Protein phosphorylation sites in Arabidopsis thaliana suspension cells: phosphate-starved versus resupplied with phosphate or phosphite [1-159 of 318]

Arabidopsis thaliana suspension cells were starved of phosphate and then either left starved or given phosphate or phosphite. Phosphite is sensed and taken up through the same routes as phosphate but cannot be used as a phosphorus source. Comparing the two separates responses to sensing and transport from responses to phosphorus nutrition itself. Phosphopeptides were enriched on titanium dioxide and quantified label-free to follow individual phosphorylation sites.

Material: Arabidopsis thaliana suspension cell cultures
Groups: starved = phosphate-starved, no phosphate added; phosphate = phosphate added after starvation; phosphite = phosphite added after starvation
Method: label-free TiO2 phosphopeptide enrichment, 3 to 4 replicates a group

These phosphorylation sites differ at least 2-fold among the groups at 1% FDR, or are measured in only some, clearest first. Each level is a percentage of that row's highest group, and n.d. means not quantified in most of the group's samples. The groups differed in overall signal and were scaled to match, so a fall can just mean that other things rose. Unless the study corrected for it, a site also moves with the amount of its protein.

Glutamate decarboxylase 1 (GAD1 S8) [Q42521]  starved = <1, phosphate = 100, phosphite = 22
Phosphoenolpyruvate carboxykinase (ATP) 1 (PCK1 T65) [Q9T074]  starved = 2, phosphate = 34, phosphite = 100
Glutamate decarboxylase 1 (GAD1 S13) [Q42521]  starved = 2, phosphate = 100, phosphite = 73
Inorganic phosphate transporter 1-4 (PHT1-4 S524) [Q96303]  starved = 100, phosphate = 2, phosphite = 57
Phosphoenolpyruvate carboxykinase (ATP) 1 (PCK1 S62) [Q9T074]  starved = 3, phosphate = 33, phosphite = 100
Eukaryotic peptide chain release factor subunit 1-2 (ERF1-2 S425) [Q9LPV8]  starved = 18, phosphate = 3, phosphite = 100
splicing factor PWI domain-containing protein (At2g29210 S629) [AT2G29210]  starved = 13, phosphate = 2, phosphite = 100
Inositol hexakisphosphate and diphosphoinositol-pentakisphosphate kinase VIP1 (VIP1 S435 and/or S437) [F4J8C6]  starved = 1, phosphate = 100, phosphite = 7
Phosphoenolpyruvate carboxykinase (ATP) 1 (PCK1 T66) [Q9T074]  starved = 2, phosphate = 27, phosphite = 100
eukaryotic translation initiation factor 2 (eIF-2) family protein (At1g76810 Y40) [AT1G76810]  starved = 16, phosphate = 100, phosphite = 2
splicing factor PWI domain-containing protein (At2g29210 S622) [AT2G29210]  starved = 13, phosphate = 2, phosphite = 100
Alkaline/neutral invertase CINV1 (CINV1 S74) [Q9LQF2]  starved = 2, phosphate = 100, phosphite = 55
eukaryotic translation initiation factor 2 (eIF-2) family protein (At1g76810 S47) [AT1G76810]  starved = 20, phosphate = 100, phosphite = 2
Peptidyl-prolyl cis-trans isomerase FKBP43 (FKBP43 S147) [F4J9Q6]  starved = 8, phosphate = 2, phosphite = 100
Serine/arginine-rich SC35-like splicing factor SCL30A (SCL30A S235) [Q9LHP2]  starved = 100, phosphate = 5, phosphite = 68
splicing factor PWI domain-containing protein (At2g29210 S631) [AT2G29210]  starved = 17, phosphate = 2, phosphite = 100
Calcium-dependent protein kinase 5 (CPK5 T544 and/or S552) [Q38871]  starved = 6, phosphate = 100, phosphite = 72
Integrin-linked protein kinase family (At3g58760 Y456) [AT3G58760]  starved = 100, phosphate = 5, phosphite = 34
nucleolin (At1g19990 S178 and/or S179 and/or T187) [AT1G19990]  starved = 3, phosphate = 100, phosphite = 33
NPL4-like protein 2 (At2g47970 S92) [O82264]  starved = 6, phosphate = 100, phosphite = 21
Glucose-6-phosphate 1-dehydrogenase 6, cytoplasmic (G6PD6 S18) [Q9FJI5]  starved = 6, phosphate = 100, phosphite = 87
Probable sucrose-phosphate synthase 2 (SPS2 S693) [Q9FY54]  starved = 2, phosphate = 100, phosphite = 9
Glucose-6-phosphate 1-dehydrogenase 6, cytoplasmic (G6PD6 S12) [Q9FJI5]  starved = 5, phosphate = 100, phosphite = 82
Phosphatidylserine decarboxylase proenzyme 3 (PSD3 S31) [A4GNA8]  starved = 6, phosphate = 100, phosphite = 20
early endosome antigen (At2g32240 S1271) [AT2G32240]  starved = 7, phosphate = 100, phosphite = 17
Phosphatidylserine decarboxylase proenzyme 3 (PSD3 S37) [A4GNA8]  starved = 6, phosphate = 100, phosphite = 26
KIN14B-interacting protein At4g14310 (At4g14310 S103) [F4JUQ2]  starved = 7, phosphate = 100, phosphite = 11
Ribosome biogenesis protein NOP53 (At2g40430 S214) [O22892]  starved = 5, phosphate = 18, phosphite = 100
CBS domain-containing protein CBSCBSPB3 (CBSCBSPB3 S33) [Q9LF97]  starved = 4, phosphate = 100, phosphite = n.d.
BSD domain-containing protein (At2g10950 S301) [AT2G10950]  starved = 8, phosphate = 100, phosphite = 5
Protein WVD2-like 5 (WDL5 S344 and/or S350) [Q94C48]  starved = n.d., phosphate = 100, phosphite = 5
Glucose-6-phosphate 1-dehydrogenase 6, cytoplasmic (G6PD6 T13) [Q9FJI5]  starved = 7, phosphate = 100, phosphite = 64
Heat shock 70 kDa protein 7, chloroplastic (HSP70-7 T715) [Q9LTX9]  starved = 6, phosphate = 88, phosphite = 100
Universal stress protein PHOS32 (PHOS32 S30) [Q8VYN9]  starved = 3, phosphate = 70, phosphite = 100
Receptor protein kinase TMK1 (TMK1 S514) [P43298]  starved = 7, phosphate = 58, phosphite = 100
Universal stress protein PHOS32 (PHOS32 S219) [Q8VYN9]  starved = 4, phosphate = 100, phosphite = n.d.
splicing factor PWI domain-containing protein (At2g29210 S620) [AT2G29210]  starved = 8, phosphate = 2, phosphite = 100
Serine/threonine-protein kinase GRIK2 (GRIK2 S38) [Q5HZ38]  starved = 100, phosphate = 5, phosphite = 42
Serine/threonine-protein kinase BSK3 (BSK3 S210) [Q8W4L3]  starved = 4, phosphate = 100, phosphite = 24
Phosphatidylserine decarboxylase proenzyme 3 (PSD3 S35) [A4GNA8]  starved = 6, phosphate = 100, phosphite = 20
Nucleolin 1 (NUCL1 S131) [Q9FVQ1]  starved = 4, phosphate = n.d., phosphite = 100
Nucleolin 1 (NUCL1 S130) [Q9FVQ1]  starved = 3, phosphate = n.d., phosphite = 100
Retinoblastoma-related protein 1 (RBR1 S675) [Q9LKZ3]  starved = 12, phosphate = 100, phosphite = 4
Respiratory burst oxidase homolog protein D (RBOHD S343 and/or S347) [Q9FIJ0]  starved = 4, phosphate = 100, phosphite = 69
Plant UBX domain-containing protein 13 (PUX13 S285) [Q9C5G7]  starved = 6, phosphate = 100, phosphite = 26
Nucleolin 1 (NUCL1 S71) [Q9FVQ1]  starved = 3, phosphate = n.d., phosphite = 100
E3 ubiquitin ligase PARAQUAT TOLERANCE 3 (PQT3 S800 and/or S802) [F4JP52]  starved = 5, phosphate = 100, phosphite = 31
Serine/arginine-rich SC35-like splicing factor SCL30A (SCL30A S243) [Q9LHP2]  starved = 100, phosphate = 7, phosphite = 69
NPL4-like protein 2 (At2g47970 S104) [O82264]  starved = 9, phosphate = 100, phosphite = 26
Tetratricopeptide repeat (TPR)-like superfamily protein (AT5G35430.1 S220)  starved = n.d., phosphate = 100, phosphite = 5
eukaryotic translation initiation factor 2 (eIF-2) family protein (At1g76810 S41) [AT1G76810]  starved = 6, phosphate = 100, phosphite = n.d.
DEAD-box ATP-dependent RNA helicase 40 (RH40 S1017) [Q9SQV1]  starved = 100, phosphate = 9, phosphite = 93
Universal stress protein PHOS32 (PHOS32 S35 and/or S36) [Q8VYN9]  starved = 4, phosphate = 100, phosphite = n.d.
S-adenosyl-L-methionine-dependent methyltransferases superfamily protein (At1g66680 S54) [AT1G66680]  starved = 4, phosphate = 64, phosphite = 100
Ubiquitin carboxyl-terminal hydrolase 24 (UBP24 S118 and/or S120) [Q9FPS3]  starved = 5, phosphate = 100, phosphite = 14
BSD domain-containing protein (At2g10950 S306) [AT2G10950]  starved = 9, phosphate = 100, phosphite = 5
Receptor protein kinase TMK1 (TMK1 S519) [P43298]  starved = 5, phosphate = 67, phosphite = 100
COP1-interacting protein-like protein (AT5G43310.5 S761)  starved = 70, phosphate = 100, phosphite = 6
ARM repeat superfamily protein (At1g13160 Y248 and/or S261) [AT1G13160]  starved = 7, phosphate = 54, phosphite = 100
Probable receptor-like protein kinase At5g24010 (At5g24010 T449) [Q9FLW0]  starved = 6, phosphate = 28, phosphite = 100
NEFA-interacting nuclear protein (At3g62140 S210) [AT3G62140]  starved = 30, phosphate = 4, phosphite = 100
At4g28230 (At4g28230 S218) [AT4G28230]  starved = 25, phosphate = 100, phosphite = 8
NagB/RpiA/CoA transferase-like superfamily protein (At5g38640 S220) [AT5G38640]  starved = 9, phosphate = 100, phosphite = 65
splicing factor PWI domain-containing protein (At2g29210 S531 and/or T533) [AT2G29210]  starved = 28, phosphate = 5, phosphite = 100
Small ribosomal subunit protein eS6z (RPS6A S237) [O48549]  starved = 26, phosphate = 6, phosphite = 100
Receptor protein kinase TMK1 (TMK1 S516) [P43298]  starved = 10, phosphate = 61, phosphite = 100
Tetratricopeptide repeat (TPR)-like superfamily protein (At4g37210 S415 and/or S416) [AT4G37210]  starved = 6, phosphate = 100, phosphite = 47
CASC3/Barentsz eIF4AIII binding protein (At1g15280 S393) [AT1G15280]  starved = 13, phosphate = 100, phosphite = 6
BSD domain-containing protein (At2g10950 S307) [AT2G10950]  starved = 6, phosphate = 100, phosphite = n.d.
Alkaline/neutral invertase CINV1 (CINV1 S46) [Q9LQF2]  starved = 9, phosphate = 100, phosphite = 45
FAM10 family protein At4g22670 (At4g22670 S89) [Q93YR3]  starved = 50, phosphate = 12, phosphite = 100
DEAD-box ATP-dependent RNA helicase 40 (RH40 S1015) [Q9SQV1]  starved = 100, phosphate = 8, phosphite = 58
coiled-coil protein (At2g45520 T74) [AT2G45520]  starved = 8, phosphate = 100, phosphite = 23
SAP domain-containing protein (At4g39680 S432) [AT4G39680]  starved = 15, phosphate = 100, phosphite = 10
Probable receptor-like protein kinase At5g24010 (At5g24010 S469) [Q9FLW0]  starved = 6, phosphate = 61, phosphite = 100
Vesicle-associated protein 2-2 (PVA22 T138) [B9DHD7]  starved = 7, phosphate = 100, phosphite = 47
Periodic tryptophan protein 2 (PWP2 S275) [Q8VYZ5]  starved = 16, phosphate = 6, phosphite = 100
DEAD-box ATP-dependent RNA helicase 40 (RH40 S1013) [Q9SQV1]  starved = 75, phosphate = 8, phosphite = 100
Pumilio homolog 2 (APUM2 S288) [Q9ZW06]  starved = 14, phosphate = 100, phosphite = 11
Peptidyl-prolyl cis-trans isomerase CYP95 (CYP95 S630) [Q8RWY7]  starved = 90, phosphate = 6, phosphite = 100
Protein IQ-DOMAIN 14 (IQD14 S211) [Q8LPG9]  starved = 8, phosphate = 100, phosphite = 18
Sucrose-phosphate synthase 1 (SPS1 S677) [Q94BT0]  starved = 100, phosphate = 14, phosphite = 32
COP1-interacting protein-like protein (AT5G43310.5 S755)  starved = 97, phosphate = 100, phosphite = 7
Sucrose-phosphate synthase 1 (SPS1 S688) [Q94BT0]  starved = 100, phosphate = 14, phosphite = 35
phox (PX) domain-containing protein (AT1G15240.5 T489 and/or S490)  starved = 100, phosphate = 7, phosphite = n.d.
Serine/arginine-rich splicing factor RS2Z33 (RS2Z33 S271) [Q8VYA5]  starved = 42, phosphate = 7, phosphite = 100
NagB/RpiA/CoA transferase-like superfamily protein (At5g38640 S212) [AT5G38640]  starved = 8, phosphate = 100, phosphite = 35
Probable receptor-like protein kinase At5g24010 (At5g24010 S442) [Q9FLW0]  starved = 6, phosphate = 14, phosphite = 100
paramyosin-like protein (At3g05130 S40) [AT3G05130]  starved = 11, phosphate = 100, phosphite = 7
Proteasome subunit alpha type-1-A (PAF1 S96) [P34066]  starved = 10, phosphate = 100, phosphite = 30
SNW/SKI-interacting protein (SKIP S233) [O80653]  starved = 6, phosphate = 78, phosphite = 100
Protein kinase superfamily protein (At4g02010 S354 and/or S358) [AT4G02010]  starved = 10, phosphate = 100, phosphite = 59
BTB/POZ domain-containing protein At3g26490 (At3g26490 S376 and/or S378) [Q9LIM6]  starved = 100, phosphate = 9, phosphite = 26
Peptidyl-prolyl cis-trans isomerase CYP95 (CYP95 T695) [Q8RWY7]  starved = 25, phosphate = 12, phosphite = 100
Protein kinase superfamily protein (At1g73460 S431) [AT1G73460]  starved = 37, phosphate = 8, phosphite = 100
Proteasome subunit alpha type-1-A (PAF1 S92) [P34066]  starved = 10, phosphate = 100, phosphite = 41
Alkaline/neutral invertase CINV1 (CINV1 S49) [Q9LQF2]  starved = 14, phosphate = 100, phosphite = 78
Serine/arginine-rich SC35-like splicing factor SCL33 (SCL33 Y163) [Q9SEU4]  starved = 100, phosphate = 7, phosphite = 85
hydroxyproline-rich glycoprotein family protein (At1g72790 S158) [AT1G72790]  starved = 9, phosphate = 83, phosphite = 100
paramyosin-like protein (At3g05130 S37 and/or S41) [AT3G05130]  starved = 13, phosphate = 100, phosphite = 8
FAM91 carboxy-terminus protein (At1g35220 S238) [AT1G35220]  starved = 6, phosphate = 100, phosphite = 32
S-adenosyl-L-methionine-dependent methyltransferases superfamily protein (At1g66680 S45 and/or S47) [AT1G66680]  starved = 7, phosphate = 100, phosphite = 85
Phosphate transporter PHO1 homolog 5 (PHO1-H5 S63) [Q6R8G5]  starved = 7, phosphate = 53, phosphite = 100
Probable serine/threonine protein kinase IRE (IRE S558) [Q9LE81]  starved = 7, phosphate = 45, phosphite = 100
Receptor-like protein kinase THESEUS 1 (THE1 T483) [Q9LK35]  starved = 7, phosphate = 100, phosphite = 34
CASC3/Barentsz eIF4AIII binding protein (At1g15280 S397) [AT1G15280]  starved = 13, phosphate = 100, phosphite = 9
CASP-like protein 4A2 (At5g62820 S43) [Q501G6]  starved = 100, phosphate = 31, phosphite = 12
Proteasome component (PCI) domain protein (At3g02200 S407) [AT3G02200]  starved = 8, phosphate = 100, phosphite = 41
RNA recognition motif (RRM)-containing protein (At3g23900 S659) [AT3G23900]  starved = 85, phosphate = 13, phosphite = 100
Auxilin-related protein 2 (At4g12770 S425) [Q0WQ57]  starved = n.d., phosphate = 100, phosphite = 8
DEAD-box ATP-dependent RNA helicase 40 (RH40 S1019) [Q9SQV1]  starved = 100, phosphate = 13, phosphite = 55
5'-3' exoribonuclease 2 (XRN2 S451) [Q9FQ02]  starved = 15, phosphate = 100, phosphite = 65
Acyl-CoA-binding domain-containing protein 4 (ACBP4 T493) [Q9MA55]  starved = 9, phosphate = 88, phosphite = 100
Acyl-CoA N-acyltransferase with RING/FYVE/PHD-type zinc finger protein (AT4G14920.2 S472)  starved = 100, phosphate = 59, phosphite = 8
Tetratricopeptide repeat (TPR)-like superfamily protein (AT5G35430.1 S228)  starved = 11, phosphate = 100, phosphite = 18
Probable serine/threonine protein kinase IRE (IRE S559) [Q9LE81]  starved = 7, phosphate = 52, phosphite = 100
Calcium-transporting ATPase 8, plasma membrane-type (ACA8 S19) [Q9LF79]  starved = 14, phosphate = 100, phosphite = 48
Tetratricopeptide repeat (TPR)-like superfamily protein (AT5G35430.1 S223)  starved = n.d., phosphate = 100, phosphite = 8
Peptidyl-prolyl cis-trans isomerase CYP95 (CYP95 S632) [Q8RWY7]  starved = 100, phosphate = 8, phosphite = 98
Serine/arginine-rich splicing factor RS2Z33 (RS2Z33 S256) [Q8VYA5]  starved = 32, phosphate = 10, phosphite = 100
Receptor-like kinase TMK3 (TMK3 S517 and/or S519 and/or S520) [Q9SIT1]  starved = 12, phosphate = 46, phosphite = 100
Serine/arginine-rich splicing factor SR30 (SR30 S221) [Q9XFR5]  starved = 40, phosphate = 8, phosphite = 100
RING/U-box superfamily protein (At2g21500 S105 and/or S108) [AT2G21500]  starved = 7, phosphate = 100, phosphite = 41
transmembrane protein (At2g35658 S11) [AT2G35658]  starved = 7, phosphate = 100, phosphite = 48
IAP-like protein 1 (AT1G17210.1 S762 and/or S767)  starved = 9, phosphate = 86, phosphite = 100
Peptidyl-prolyl cis-trans isomerase CYP95 (CYP95 S389 and/or S393) [Q8RWY7]  starved = 18, phosphate = 7, phosphite = 100
Tetratricopeptide repeat (TPR)-like superfamily protein (At4g37210 S491) [AT4G37210]  starved = 10, phosphate = 100, phosphite = n.d.
Alkaline/neutral invertase CINV1 (CINV1 S39) [Q9LQF2]  starved = 16, phosphate = 100, phosphite = 48
Protein phosphatase 2C 29 (PLL1 S92) [O82302]  starved = 15, phosphate = 100, phosphite = 12
Small ribosomal subunit protein eS6z (RPS6A S240) [O48549]  starved = 28, phosphate = 10, phosphite = 100
Cellulose synthase-like protein D2 (CSLD2 S12) [Q9LFL0]  starved = 14, phosphate = 100, phosphite = 32
Probable receptor-like protein kinase At3g17420 (At3g17420 S75 and/or S76) [Q9LRP3]  starved = 14, phosphate = 100, phosphite = 73
Mitogen-activated protein kinase 4 (MPK4 T201 and/or Y203) [Q39024]  starved = 7, phosphate = 100, phosphite = 15
5'-3' exoribonuclease 2 (XRN2 S456) [Q9FQ02]  starved = 11, phosphate = 100, phosphite = 72
Cellulose synthase-like protein D2 (CSLD2 S15 and/or S18) [Q9LFL0]  starved = 18, phosphate = 100, phosphite = 49
Peptidyl-prolyl cis-trans isomerase FKBP43 (FKBP43 S110 and/or S112) [F4J9Q6]  starved = 9, phosphate = n.d., phosphite = 100
Nucleolin 1 (NUCL1 S69) [Q9FVQ1]  starved = 8, phosphate = n.d., phosphite = 100
Eukaryotic translation initiation factor 3 subunit B (TIF3B1 S684) [Q9C5Z1]  starved = 12, phosphate = 11, phosphite = 100
Alkaline/neutral invertase CINV1 (CINV1 S44) [Q9LQF2]  starved = 14, phosphate = 100, phosphite = 62
La-related protein 1A (LARP1A S493) [Q940X9]  starved = 16, phosphate = 100, phosphite = 29
La-related protein 1A (LARP1A T487) [Q940X9]  starved = 15, phosphate = 100, phosphite = 29
DNA-directed RNA polymerase I subunit 1 (NRPA1 S1331) [Q9SVY0]  starved = 10, phosphate = 42, phosphite = 100
CLP protease regulatory subunit CLPX1, mitochondrial (CLPX1 S562) [Q9FK07]  starved = 65, phosphate = 12, phosphite = 100
Prefoldin chaperone subunit family protein (At5g27330 S36 and/or S39 and/or S40) [AT5G27330]  starved = 18, phosphate = 100, phosphite = 11
Vacuolar import/degradation%2C Vid27-related protein (At4g33400 S61) [AT4G33400]  starved = 34, phosphate = 100, phosphite = 8
COP1-interacting protein 4.1 (AT4G00930.4 S188)  starved = 11, phosphate = 100, phosphite = 37
Calcium-dependent lipid-binding (CaLB domain) family protein (At1g50570 S359 and/or T372) [AT1G50570]  starved = 12, phosphate = 24, phosphite = 100
Calmodulin-binding transcription activator 5 (CAMTA5 T307) [O23463]  starved = n.d., phosphate = 100, phosphite = 9
Probable ADP-ribosylation factor GTPase-activating protein AGD14 (AGD14 S157) [Q8RXE7]  starved = 100, phosphate = 47, phosphite = 12
Coatomer subunit delta (At5g05010 S187) [Q93Y22]  starved = 13, phosphate = 100, phosphite = 19
Small ribosomal subunit protein eS6y (RPS6B S237) [P51430]  starved = 19, phosphate = 10, phosphite = 100
RNA-binding (RRM/RBD/RNP motifs) family protein (At4g26650 S294) [AT4G26650]  starved = 13, phosphate = 9, phosphite = 100
Probable receptor-like protein kinase At5g24010 (At5g24010 S468) [Q9FLW0]  starved = 9, phosphate = 68, phosphite = 100
Regulator of chromosome condensation (RCC1) family with FYVE zinc finger domain-containing protein (At5g19420 S822 and/or S828) [AT5G19420]  starved = 12, phosphate = 100, phosphite = 62
Serine/threonine-protein kinase SRK2B (SRK2B S154) [Q9C958]  starved = 8, phosphate = 100, phosphite = 52
Protein FIP2 (FIP2 S105) [O23550]  starved = 22, phosphate = 8, phosphite = 100
HEAT repeat-containing protein (AT5G01400.2 T216)  starved = 83, phosphate = 100, phosphite = 15
Golgin candidate 6 (GC6 S911) [B0F9L4]  starved = 84, phosphate = 13, phosphite = 100
zinc knuckle (CCHC-type) family protein (At5g49400 S146) [AT5G49400]  starved = 59, phosphate = 12, phosphite = 100

The phosphate transporter PHT1;4 site S524 is highest in starved cells, about half as high with phosphite and nearly not detected with phosphate, fitting a role in sensing phosphorus status. The inositol pyrophosphate kinase VIP1 and glutamate decarboxylase GAD1 sites peak with phosphate, while N-terminal sites of phosphoenolpyruvate carboxykinase PCK1 and a cluster of sites on a PWI-domain splicing factor peak with phosphite. These are site intensities not adjusted for changes in the amount of each protein, so part of a shift may reflect protein abundance.